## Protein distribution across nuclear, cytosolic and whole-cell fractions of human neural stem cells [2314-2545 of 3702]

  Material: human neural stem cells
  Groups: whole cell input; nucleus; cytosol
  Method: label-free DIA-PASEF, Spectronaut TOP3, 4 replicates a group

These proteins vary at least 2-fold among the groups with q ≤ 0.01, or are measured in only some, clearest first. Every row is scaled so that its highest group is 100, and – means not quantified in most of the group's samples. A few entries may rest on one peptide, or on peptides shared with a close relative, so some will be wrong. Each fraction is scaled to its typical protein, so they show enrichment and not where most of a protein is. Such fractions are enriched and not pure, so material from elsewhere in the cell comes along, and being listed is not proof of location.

Nucleobindin-2 (NUCB2): whole cell input = 84, nucleus = 33, cytosol = 100; PR domain zinc finger protein 4 (PRDM4): whole cell input = 37, nucleus = 100, cytosol = –; cAMP-dependent protein kinase type I-alpha regulatory subunit (PRKAR1A): whole cell input = 88, nucleus = 41, cytosol = 100; Centlein (CNTLN): whole cell input = 96, nucleus = 30, cytosol = 100; Tumor necrosis factor alpha-induced protein 8 (TNFAIP8): whole cell input = 95, nucleus = 33, cytosol = 100; Histone deacetylase 7 (HDAC7): whole cell input = 94, nucleus = 34, cytosol = 100; ATP synthase mitochondrial F1 complex assembly factor 1 (ATPAF1): whole cell input = 86, nucleus = 39, cytosol = 100; GrpE protein homolog 2, mitochondrial (GRPEL2): whole cell input = 87, nucleus = 31, cytosol = 100; Medium-chain acyl-CoA ligase ACSF2, mitochondrial (ACSF2): whole cell input = 90, nucleus = 29, cytosol = 100; Zinc finger protein 714 (ZNF714): whole cell input = 52, nucleus = 100, cytosol = 33; Immunoglobulin-like domain-containing receptor 2 (ILDR2): whole cell input = 41, nucleus = 100, cytosol = 28; tRNA dimethylallyltransferase (TRIT1): whole cell input = 75, nucleus = 39, cytosol = 100; Zinc finger FYVE domain-containing protein 16 (ZFYVE16): whole cell input = 82, nucleus = 36, cytosol = 100; 5-taurinomethyluridine-[tRNA] synthase subunit GTPB3, mitochondrial (GTPBP3): whole cell input = 49, nucleus = 100, cytosol = 37; GRIP1-associated protein 1 (GRIPAP1): whole cell input = 83, nucleus = 36, cytosol = 100; Aprataxin and PNK-like factor (APLF): whole cell input = 38, nucleus = 100, cytosol = 37; Aldehyde dehydrogenase, mitochondrial (ALDH2): whole cell input = 84, nucleus = 24, cytosol = 100; WAS/WASL-interacting protein family member 3 (WIPF3): whole cell input = 80, nucleus = 29, cytosol = 100; TRAF3-interacting protein 1 (TRAF3IP1): whole cell input = 32, nucleus = 100, cytosol = 50; Leucine-rich repeat and fibronectin type-III domain-containing protein 4 (LRFN4): whole cell input = 45, nucleus = 100, cytosol = 35; RNA cytidine acetyltransferase (NAT10): whole cell input = 32, nucleus = 100, cytosol = 34.
Prostaglandin reductase 1 (PTGR1): whole cell input = 76, nucleus = 28, cytosol = 100; NF-kappa-B inhibitor epsilon (NFKBIE): whole cell input = 89, nucleus = 24, cytosol = 100; ATP-dependent RNA helicase DDX50 (DDX50): whole cell input = 38, nucleus = 100, cytosol = 34; Lysosomal thioesterase PPT2 (PPT2): whole cell input = 85, nucleus = 31, cytosol = 100; Zinc finger protein RFP (TRIM27): whole cell input = 45, nucleus = 100, cytosol = 41; Serine/threonine-protein phosphatase PP1-beta catalytic subunit (PPP1CB): whole cell input = 47, nucleus = 100, cytosol = 40; 5-oxoprolinase (OPLAH): whole cell input = 78, nucleus = 30, cytosol = 100; Zinc finger protein 286A (ZNF286A): whole cell input = 43, nucleus = 100, cytosol = 33; Zinc finger protein 780A (ZNF780A): whole cell input = 42, nucleus = 100, cytosol = 32; Poliovirus receptor (PVR): whole cell input = 50, nucleus = 100, cytosol = 32; Glutathione S-transferase Mu 4 (GSTM4): whole cell input = 77, nucleus = 35, cytosol = 100; Importin-4 (IPO4): whole cell input = 89, nucleus = 40, cytosol = 100; E3 ubiquitin-protein ligase Hakai (CBLL1): whole cell input = 30, nucleus = 100, cytosol = 34; Rab proteins geranylgeranyltransferase component A 1 (CHM): whole cell input = 88, nucleus = 27, cytosol = 100; Dual specificity protein phosphatase 3 (DUSP3): whole cell input = 89, nucleus = 31, cytosol = 100; MICAL-like protein 2 (MICALL2): whole cell input = 32, nucleus = 100, cytosol = 36; Periostin (POSTN): whole cell input = –, nucleus = 100, cytosol = 26; Zinc finger protein 268 (ZNF268): whole cell input = 52, nucleus = 100, cytosol = 41; Kinesin-associated protein 3 (KIFAP3): whole cell input = 94, nucleus = 42, cytosol = 100; Serine/threonine-protein kinase TAO3 (TAOK3): whole cell input = 33, nucleus = 100, cytosol = –; Follistatin-related protein 1 (FSTL1): whole cell input = 85, nucleus = 30, cytosol = 100.
Serine/threonine-protein kinase PLK1 (PLK1): whole cell input = 44, nucleus = 100, cytosol = 36; Solute carrier family 2, facilitated glucose transporter member 10 (SLC2A10): whole cell input = 42, nucleus = 100, cytosol = 24; Phospholipid-transporting ATPase IH (ATP11A): whole cell input = 53, nucleus = 100, cytosol = 39; Switch-associated protein 70 (SWAP70): whole cell input = 79, nucleus = 33, cytosol = 100; Dual specificity protein phosphatase 23 (DUSP23): whole cell input = 80, nucleus = 32, cytosol = 100; Adenosylhomocysteinase 3 (AHCYL2): whole cell input = 80, nucleus = 34, cytosol = 100; Junctional adhesion molecule A (F11R): whole cell input = 75, nucleus = 100, cytosol = 39; Cyclin-dependent kinase 10 (CDK10): whole cell input = 29, nucleus = 100, cytosol = 62; Low molecular weight phosphotyrosine protein phosphatase (ACP1): whole cell input = 99, nucleus = 31, cytosol = 100; Biogenesis of lysosome-related organelles complex 1 subunit 2 (BLOC1S2): whole cell input = 86, nucleus = 37, cytosol = 100; Ubiquitin carboxyl-terminal hydrolase 25 (USP25): whole cell input = 72, nucleus = 35, cytosol = 100; Growth arrest-specific protein 7 (GAS7): whole cell input = 36, nucleus = 100, cytosol = 32; Krueppel-like factor 16 (KLF16): whole cell input = 36, nucleus = 100, cytosol = 39; Nucleolar protein 10 (NOL10): whole cell input = 30, nucleus = 100, cytosol = 29; POU domain, class 3, transcription factor 2 (POU3F2): whole cell input = 28, nucleus = 100, cytosol = –; Transportin-3 (TNPO3): whole cell input = 86, nucleus = 38, cytosol = 100; Platelet-activating factor acetylhydrolase IB subunit beta (PAFAH1B1): whole cell input = 91, nucleus = 30, cytosol = 100; Eukaryotic initiation factor 4A-I (EIF4A1): whole cell input = 100, nucleus = 37, cytosol = 96; Zinc finger protein 320 (ZNF320): whole cell input = 52, nucleus = 100, cytosol = 29; Fibroblast growth factor-binding protein 3 (FGFBP3): whole cell input = 40, nucleus = 100, cytosol = 37; Peroxisomal acyl-coenzyme A oxidase 3 (ACOX3): whole cell input = 85, nucleus = 35, cytosol = 100.
Prostate tumor-overexpressed gene 1 protein (PTOV1): whole cell input = 81, nucleus = 36, cytosol = 100; DNA polymerase kappa (POLK): whole cell input = 30, nucleus = 100, cytosol = 35; DNA polymerase subunit gamma-2 (POLG2): whole cell input = 45, nucleus = 100, cytosol = 39; UBX domain-containing protein 7 (UBXN7): whole cell input = 88, nucleus = 31, cytosol = 100; Synaptotagmin-like protein 2 (SYTL2): whole cell input = 26, nucleus = 100, cytosol = –; G protein pathway suppressor 2 (GPS2): whole cell input = 39, nucleus = 100, cytosol = 44; Nucleoplasmin-3 (NPM3): whole cell input = 42, nucleus = 100, cytosol = 45; Cell division control protein 6 homolog (CDC6): whole cell input = 46, nucleus = 100, cytosol = 39; Serine hydrolase BPHL (BPHL): whole cell input = 92, nucleus = 33, cytosol = 100; Tyrosine-protein kinase RYK (RYK): whole cell input = 46, nucleus = 100, cytosol = 30; Acyl-coenzyme A thioesterase 13 (ACOT13): whole cell input = 82, nucleus = 35, cytosol = 100; Monofunctional C1-tetrahydrofolate synthase, mitochondrial (MTHFD1L): whole cell input = 88, nucleus = 39, cytosol = 100; Plasma membrane calcium-transporting ATPase 2 (ATP2B2): whole cell input = 52, nucleus = 100, cytosol = 38; F-box/WD repeat-containing protein 11 (FBXW11): whole cell input = 45, nucleus = 100, cytosol = 43; Peptidyl-prolyl cis-trans isomerase FKBP9 (FKBP9): whole cell input = 87, nucleus = 34, cytosol = 100; NHP2-like protein 1 (SNU13): whole cell input = 34, nucleus = 100, cytosol = 36; Tetratricopeptide repeat protein 33 (TTC33): whole cell input = 78, nucleus = 38, cytosol = 100; Dynactin subunit 3 (DCTN3): whole cell input = 87, nucleus = 38, cytosol = 100; Transportin-2 (TNPO2): whole cell input = 86, nucleus = 32, cytosol = 100; NEDD4-like E3 ubiquitin-protein ligase WWP1 (WWP1): whole cell input = 50, nucleus = 100, cytosol = 37; Anaphase-promoting complex subunit 4 (ANAPC4): whole cell input = 42, nucleus = 100, cytosol = 30.
Prostaglandin E synthase 2 (PTGES2): whole cell input = 82, nucleus = 39, cytosol = 100; RAC-alpha serine/threonine-protein kinase (AKT1): whole cell input = 82, nucleus = 33, cytosol = 100; WD repeat-containing protein 47 (WDR47): whole cell input = 74, nucleus = 35, cytosol = 100; Cysteine protease ATG4C (ATG4C): whole cell input = 96, nucleus = 33, cytosol = 100; COMM domain-containing protein 4 (COMMD4): whole cell input = 91, nucleus = 39, cytosol = 100; TraB domain-containing protein (TRABD): whole cell input = 99, nucleus = 41, cytosol = 100; Large ribosomal subunit protein eL21 (RPL21): whole cell input = 83, nucleus = 44, cytosol = 100; LIM domain and actin-binding protein 1 (LIMA1): whole cell input = 36, nucleus = 100, cytosol = 33; Zinc finger protein 862 (ZNF862): whole cell input = –, nucleus = 100, cytosol = 28; Cytoskeleton-associated protein 2-like (CKAP2L): whole cell input = 41, nucleus = 100, cytosol = 39; Zinc finger protein 711 (ZNF711): whole cell input = 27, nucleus = 100, cytosol = 23; Transcription factor Dp-2 (TFDP2): whole cell input = 49, nucleus = 100, cytosol = 32; Prostaglandin reductase 3 (PTGR3): whole cell input = 85, nucleus = 35, cytosol = 100; Nucleoside diphosphate kinase homolog 7 (NME7): whole cell input = 87, nucleus = 37, cytosol = 100; Angiomotin-like protein 1 (AMOTL1): whole cell input = 43, nucleus = 100, cytosol = 36; Septin-5 (SEPTIN5): whole cell input = 77, nucleus = 34, cytosol = 100; Nuclear pore complex protein Nup98-Nup96 (NUP98): whole cell input = 51, nucleus = 100, cytosol = 38; Phospholipid-transporting ATPase IG (ATP11C): whole cell input = 45, nucleus = 100, cytosol = 33; mRNA export factor RAE1 (RAE1): whole cell input = 50, nucleus = 100, cytosol = 40; AH receptor-interacting protein (AIP): whole cell input = 95, nucleus = 38, cytosol = 100; Small ribosomal subunit protein uS12 (RPS23): whole cell input = 81, nucleus = 40, cytosol = 100.
Large ribosomal subunit protein mL53 (MRPL53): whole cell input = 98, nucleus = 39, cytosol = 100; Dol-P-Man:Man(5)GlcNAc(2)-PP-Dol alpha-1,3-mannosyltransferase (ALG3): whole cell input = 49, nucleus = 100, cytosol = 29; LIM and SH3 domain protein 1 (LASP1): whole cell input = 84, nucleus = 32, cytosol = 100; DNA repair protein RAD50 (RAD50): whole cell input = 33, nucleus = 100, cytosol = 24; Endoplasmin (HSP90B1): whole cell input = 91, nucleus = 35, cytosol = 100; Transmembrane protein 134 (TMEM134): whole cell input = 48, nucleus = 100, cytosol = 29; Sorting nexin-30 (SNX30): whole cell input = 75, nucleus = 35, cytosol = 100; Synaptobrevin homolog YKT6 (YKT6): whole cell input = 100, nucleus = 35, cytosol = 97; Leucine zipper transcription factor-like protein 1 (LZTFL1): whole cell input = 67, nucleus = 33, cytosol = 100; Filamin-C (FLNC): whole cell input = 85, nucleus = 43, cytosol = 100; Cell surface glycoprotein MUC18 (MCAM): whole cell input = 56, nucleus = 100, cytosol = 39; Leucine-rich repeat protein SHOC-2 (SHOC2): whole cell input = 44, nucleus = 100, cytosol = 42; Vertnin (VRTN): whole cell input = 40, nucleus = 100, cytosol = 28; Probable RNA polymerase II nuclear localization protein SLC7A6OS (SLC7A6OS): whole cell input = 87, nucleus = 36, cytosol = 100; AF4/FMR2 family member 1 (AFF1): whole cell input = 51, nucleus = 100, cytosol = 35; Interleukin-27 receptor subunit alpha (IL27RA): whole cell input = 42, nucleus = 100, cytosol = 28; Fumarylacetoacetase (FAH): whole cell input = 86, nucleus = 33, cytosol = 100; Septin-7 (SEPTIN7): whole cell input = 87, nucleus = 41, cytosol = 100; Protein bicaudal D homolog 2 (BICD2): whole cell input = 88, nucleus = 40, cytosol = 100; Zinc finger protein 174 (ZNF174): whole cell input = 28, nucleus = 100, cytosol = 28; Malate dehydrogenase, mitochondrial (MDH2): whole cell input = 97, nucleus = 34, cytosol = 100.
Partitioning defective 3 homolog B (PARD3B): whole cell input = 36, nucleus = 100, cytosol = 26; Vacuolar ATPase assembly protein VMA22 (VMA22): whole cell input = 87, nucleus = 44, cytosol = 100; Actin nucleation-promoting factor WASL (WASL): whole cell input = 89, nucleus = 41, cytosol = 100; 1-acyl-sn-glycerol-3-phosphate acyltransferase delta (AGPAT4): whole cell input = 70, nucleus = 100, cytosol = 40; Glucosidase 2 subunit beta (PRKCSH): whole cell input = 99, nucleus = 33, cytosol = 100; Coiled-coil domain-containing protein 93 (CCDC93): whole cell input = 96, nucleus = 35, cytosol = 100; Uncharacterized protein C3orf38 (C3orf38): whole cell input = 45, nucleus = 100, cytosol = 38; AP-4 complex accessory subunit Tepsin (TEPSIN): whole cell input = 82, nucleus = 35, cytosol = 100; Anthrax toxin receptor 2 (ANTXR2): whole cell input = 52, nucleus = 100, cytosol = 37; TAF6-like RNA polymerase II p300/CBP-associated factor-associated factor 65 kDa subunit 6L (TAF6L): whole cell input = 42, nucleus = 100, cytosol = 38; Fatty acid-binding protein 5 (FABP5): whole cell input = 82, nucleus = 28, cytosol = 100; CCR4-NOT transcription complex subunit 9 (CNOT9): whole cell input = 85, nucleus = 44, cytosol = 100; Septin-2 (SEPTIN2): whole cell input = 86, nucleus = 41, cytosol = 100; Translation initiation factor eIF2B subunit beta (EIF2B2): whole cell input = 78, nucleus = 43, cytosol = 100; PAT complex subunit CCDC47 (CCDC47): whole cell input = 60, nucleus = 100, cytosol = 41; Golgin subfamily A member 3 (GOLGA3): whole cell input = 85, nucleus = 40, cytosol = 100; Ubiquitin carboxyl-terminal hydrolase 44 (USP44): whole cell input = 44, nucleus = 100, cytosol = 28; Kinesin heavy chain isoform 5C (KIF5C): whole cell input = 76, nucleus = 38, cytosol = 100; PR domain-containing protein 11 (PRDM11): whole cell input = 29, nucleus = 100, cytosol = 30; Ubiquitin-conjugating enzyme E2 T (UBE2T): whole cell input = 79, nucleus = 34, cytosol = 100; Vacuolar protein sorting-associated protein 16 homolog (VPS16): whole cell input = 81, nucleus = 38, cytosol = 100.
WD repeat-containing protein 62 (WDR62): whole cell input = 82, nucleus = 37, cytosol = 100; Putative heat shock protein HSP 90-beta 4 (HSP90AB4P): whole cell input = 92, nucleus = 34, cytosol = 100; Cellular retinoic acid-binding protein 1 (CRABP1): whole cell input = 85, nucleus = 28, cytosol = 100; Mevalonate kinase (MVK): whole cell input = 85, nucleus = 27, cytosol = 100; Thyroid hormone receptor alpha (THRA): whole cell input = 35, nucleus = 100, cytosol = –; G/T mismatch-specific thymine DNA glycosylase (TDG): whole cell input = 39, nucleus = 100, cytosol = 39; Serine/threonine-protein kinase 26 (STK26): whole cell input = 88, nucleus = 31, cytosol = 100; Serine/threonine-protein phosphatase CPPED1 (CPPED1): whole cell input = 84, nucleus = 33, cytosol = 100; Splicing factor 3B subunit 4 (SF3B4): whole cell input = 51, nucleus = 100, cytosol = 46; Kelch-like protein 22 (KLHL22): whole cell input = 80, nucleus = 39, cytosol = 100; Jupiter microtubule associated homolog 2 (JPT2): whole cell input = 100, nucleus = 25, cytosol = 95; Amyloid beta precursor protein binding family B member 2 (APBB2): whole cell input = 46, nucleus = 100, cytosol = 37; Alpha-N-acetylgalactosaminidase (NAGA): whole cell input = 92, nucleus = 29, cytosol = 100; Magnesium-dependent phosphatase 1 (MDP1): whole cell input = 90, nucleus = 34, cytosol = 100; Zinc finger protein 655 (ZNF655): whole cell input = 54, nucleus = 100, cytosol = 34; Large ribosomal subunit protein eL29 (RPL29): whole cell input = 88, nucleus = 41, cytosol = 100; Cohesin subunit SA-1 (STAG1): whole cell input = 46, nucleus = 100, cytosol = 29; Histone H1.4 (H1-4): whole cell input = 91, nucleus = 100, cytosol = 34; Glypican-1 (GPC1): whole cell input = 43, nucleus = 100, cytosol = 44; F-box only protein 46 (FBXO46): whole cell input = 34, nucleus = 100, cytosol = 32; ATPase family gene 2 protein homolog A (AFG2A): whole cell input = 51, nucleus = 100, cytosol = 37.
Transgelin-3 (TAGLN3): whole cell input = 39, nucleus = 100, cytosol = 29; Peptidyl-prolyl cis-trans isomerase B (PPIB): whole cell input = 51, nucleus = 100, cytosol = 43; Protein PAT1 homolog 1 (PATL1): whole cell input = 88, nucleus = 42, cytosol = 100; Cyanocobalamin reductase / alkylcobalamin dealkylase (MMACHC): whole cell input = 74, nucleus = 34, cytosol = 100; Kelch repeat and BTB domain-containing protein 2 (KBTBD2): whole cell input = 78, nucleus = 42, cytosol = 100; Mitogen-activated protein kinase kinase kinase 7 (MAP3K7): whole cell input = 90, nucleus = 38, cytosol = 100; UPF0696 protein C11orf68 (C11orf68): whole cell input = 90, nucleus = 35, cytosol = 100; Coronin-7 (CORO7): whole cell input = 82, nucleus = 39, cytosol = 100; Interferon-induced protein with tetratricopeptide repeats 5 (IFIT5): whole cell input = 82, nucleus = 33, cytosol = 100; Paladin (PALD1): whole cell input = 84, nucleus = 37, cytosol = 100; Small nuclear ribonucleoprotein Sm D2 (SNRPD2): whole cell input = 51, nucleus = 100, cytosol = 43; Pogo transposable element with KRAB domain (POGK): whole cell input = 58, nucleus = 35, cytosol = 100; Protein HEXIM1 (HEXIM1): whole cell input = 93, nucleus = 38, cytosol = 100; Gamma-tubulin complex component 6 (TUBGCP6): whole cell input = 65, nucleus = 39, cytosol = 100; Golgi-associated PDZ and coiled-coil motif-containing protein (GOPC): whole cell input = 91, nucleus = 43, cytosol = 100; BRO1 domain-containing protein BROX (BROX): whole cell input = 83, nucleus = 31, cytosol = 100; Elongation factor 2 (EEF2): whole cell input = 100, nucleus = 35, cytosol = 96; Serine/threonine-protein kinase A-Raf (ARAF): whole cell input = 81, nucleus = 43, cytosol = 100; PH domain leucine-rich repeat-containing protein phosphatase 1 (PHLPP1): whole cell input = 80, nucleus = 38, cytosol = 100; STING ER exit protein (STEEP1): whole cell input = 63, nucleus = 100, cytosol = 42; WD repeat-containing protein 91 (WDR91): whole cell input = 79, nucleus = 38, cytosol = 100.
Anoctamin-10 (ANO10): whole cell input = 47, nucleus = 100, cytosol = 36; Putative zinc finger protein 730 (ZNF730): whole cell input = 100, nucleus = 38, cytosol = 92; Neuroguidin (NGDN): whole cell input = 32, nucleus = 100, cytosol = 32; Splicing factor 3B subunit 3 (SF3B3): whole cell input = 47, nucleus = 100, cytosol = 44; Forkhead box protein O3 (FOXO3): whole cell input = 36, nucleus = 100, cytosol = 27; THO complex subunit 5 (THOC5): whole cell input = 32, nucleus = 100, cytosol = 36; GPN-loop GTPase 3 (GPN3): whole cell input = 94, nucleus = 45, cytosol = 100; Phosphoglycerate kinase 1 (PGK1): whole cell input = 90, nucleus = 32, cytosol = 100; Fanconi anemia group D2 protein (FANCD2): whole cell input = 84, nucleus = 28, cytosol = 100; Adenosine 3'-phospho 5'-phosphosulfate transporter 1 (SLC35B2): whole cell input = 100, nucleus = 44, cytosol = 94; BRCA2 and CDKN1A-interacting protein (BCCIP): whole cell input = 83, nucleus = 34, cytosol = 100; E3 ubiquitin-protein ligase ZNF598 (ZNF598): whole cell input = 42, nucleus = 100, cytosol = 37; Protein DDI1 homolog 2 (DDI2): whole cell input = 93, nucleus = 34, cytosol = 100; Coatomer subunit alpha (COPA): whole cell input = 87, nucleus = 43, cytosol = 100; Heat shock protein 105 kDa (HSPH1): whole cell input = 90, nucleus = 40, cytosol = 100; 2-methoxy-6-polyprenyl-1,4-benzoquinol methylase, mitochondrial (COQ5): whole cell input = 83, nucleus = 42, cytosol = 100; Peptidyl-prolyl cis-trans isomerase NIMA-interacting 4 (PIN4): whole cell input = 51, nucleus = 100, cytosol = 45; Folliculin (FLCN): whole cell input = 79, nucleus = 40, cytosol = 100; Diphosphoinositol polyphosphate phosphohydrolase 2 (NUDT4): whole cell input = 100, nucleus = 27, cytosol = 78; Tetratricopeptide repeat protein 39C (TTC39C): whole cell input = 84, nucleus = 26, cytosol = 100; 14 kDa phosphohistidine phosphatase (PHPT1): whole cell input = 61, nucleus = 28, cytosol = 100.
Selenoprotein H (SELENOH): whole cell input = 52, nucleus = 100, cytosol = 41; DENN domain-containing protein 2A (DENND2A): whole cell input = 46, nucleus = 100, cytosol = 35; Transformation/transcription domain-associated protein (TRRAP): whole cell input = 48, nucleus = 100, cytosol = 37; CD2 antigen cytoplasmic tail-binding protein 2 (CD2BP2): whole cell input = 56, nucleus = 100, cytosol = 46; Cell adhesion molecule 1 (CADM1): whole cell input = 54, nucleus = 100, cytosol = 37; Pumilio homolog 3 (PUM3): whole cell input = 31, nucleus = 100, cytosol = 31; E3 ubiquitin-protein ligase SIAH1 (SIAH1): whole cell input = 75, nucleus = 33, cytosol = 100; Retinoblastoma-binding protein 5 (RBBP5): whole cell input = 41, nucleus = 100, cytosol = 37; Kinesin-like protein KIF2A (KIF2A): whole cell input = 48, nucleus = 100, cytosol = 43; Splicing factor 3B subunit 5 (SF3B5): whole cell input = 33, nucleus = 100, cytosol = 47; RNA-binding motif protein, X-linked 2 (RBMX2): whole cell input = 43, nucleus = 100, cytosol = 43; HCLS1-associated protein X-1 (HAX1): whole cell input = 81, nucleus = 40, cytosol = 100; SH3 domain-binding glutamic acid-rich-like protein 2 (SH3BGRL2): whole cell input = 38, nucleus = 100, cytosol = 49; Protoporphyrinogen oxidase (PPOX): whole cell input = 87, nucleus = 35, cytosol = 100; Homeobox protein Meis2 (MEIS2): whole cell input = 46, nucleus = 100, cytosol = 29; 1-phosphatidylinositol 4,5-bisphosphate phosphodiesterase delta-1 (PLCD1): whole cell input = 82, nucleus = 37, cytosol = 100; Nuclear transport factor 2 (NUTF2): whole cell input = 83, nucleus = 29, cytosol = 100; Translation initiation factor eIF2B subunit alpha (EIF2B1): whole cell input = 87, nucleus = 38, cytosol = 100; Tubby-related protein 3 (TULP3): whole cell input = 57, nucleus = 100, cytosol = 40; CCR4-NOT transcription complex subunit 1 (CNOT1): whole cell input = 80, nucleus = 44, cytosol = 100; Oxygen-dependent coproporphyrinogen-III oxidase, mitochondrial (CPOX): whole cell input = 97, nucleus = 36, cytosol = 100.
Secernin-2 (SCRN2): whole cell input = 71, nucleus = 34, cytosol = 100.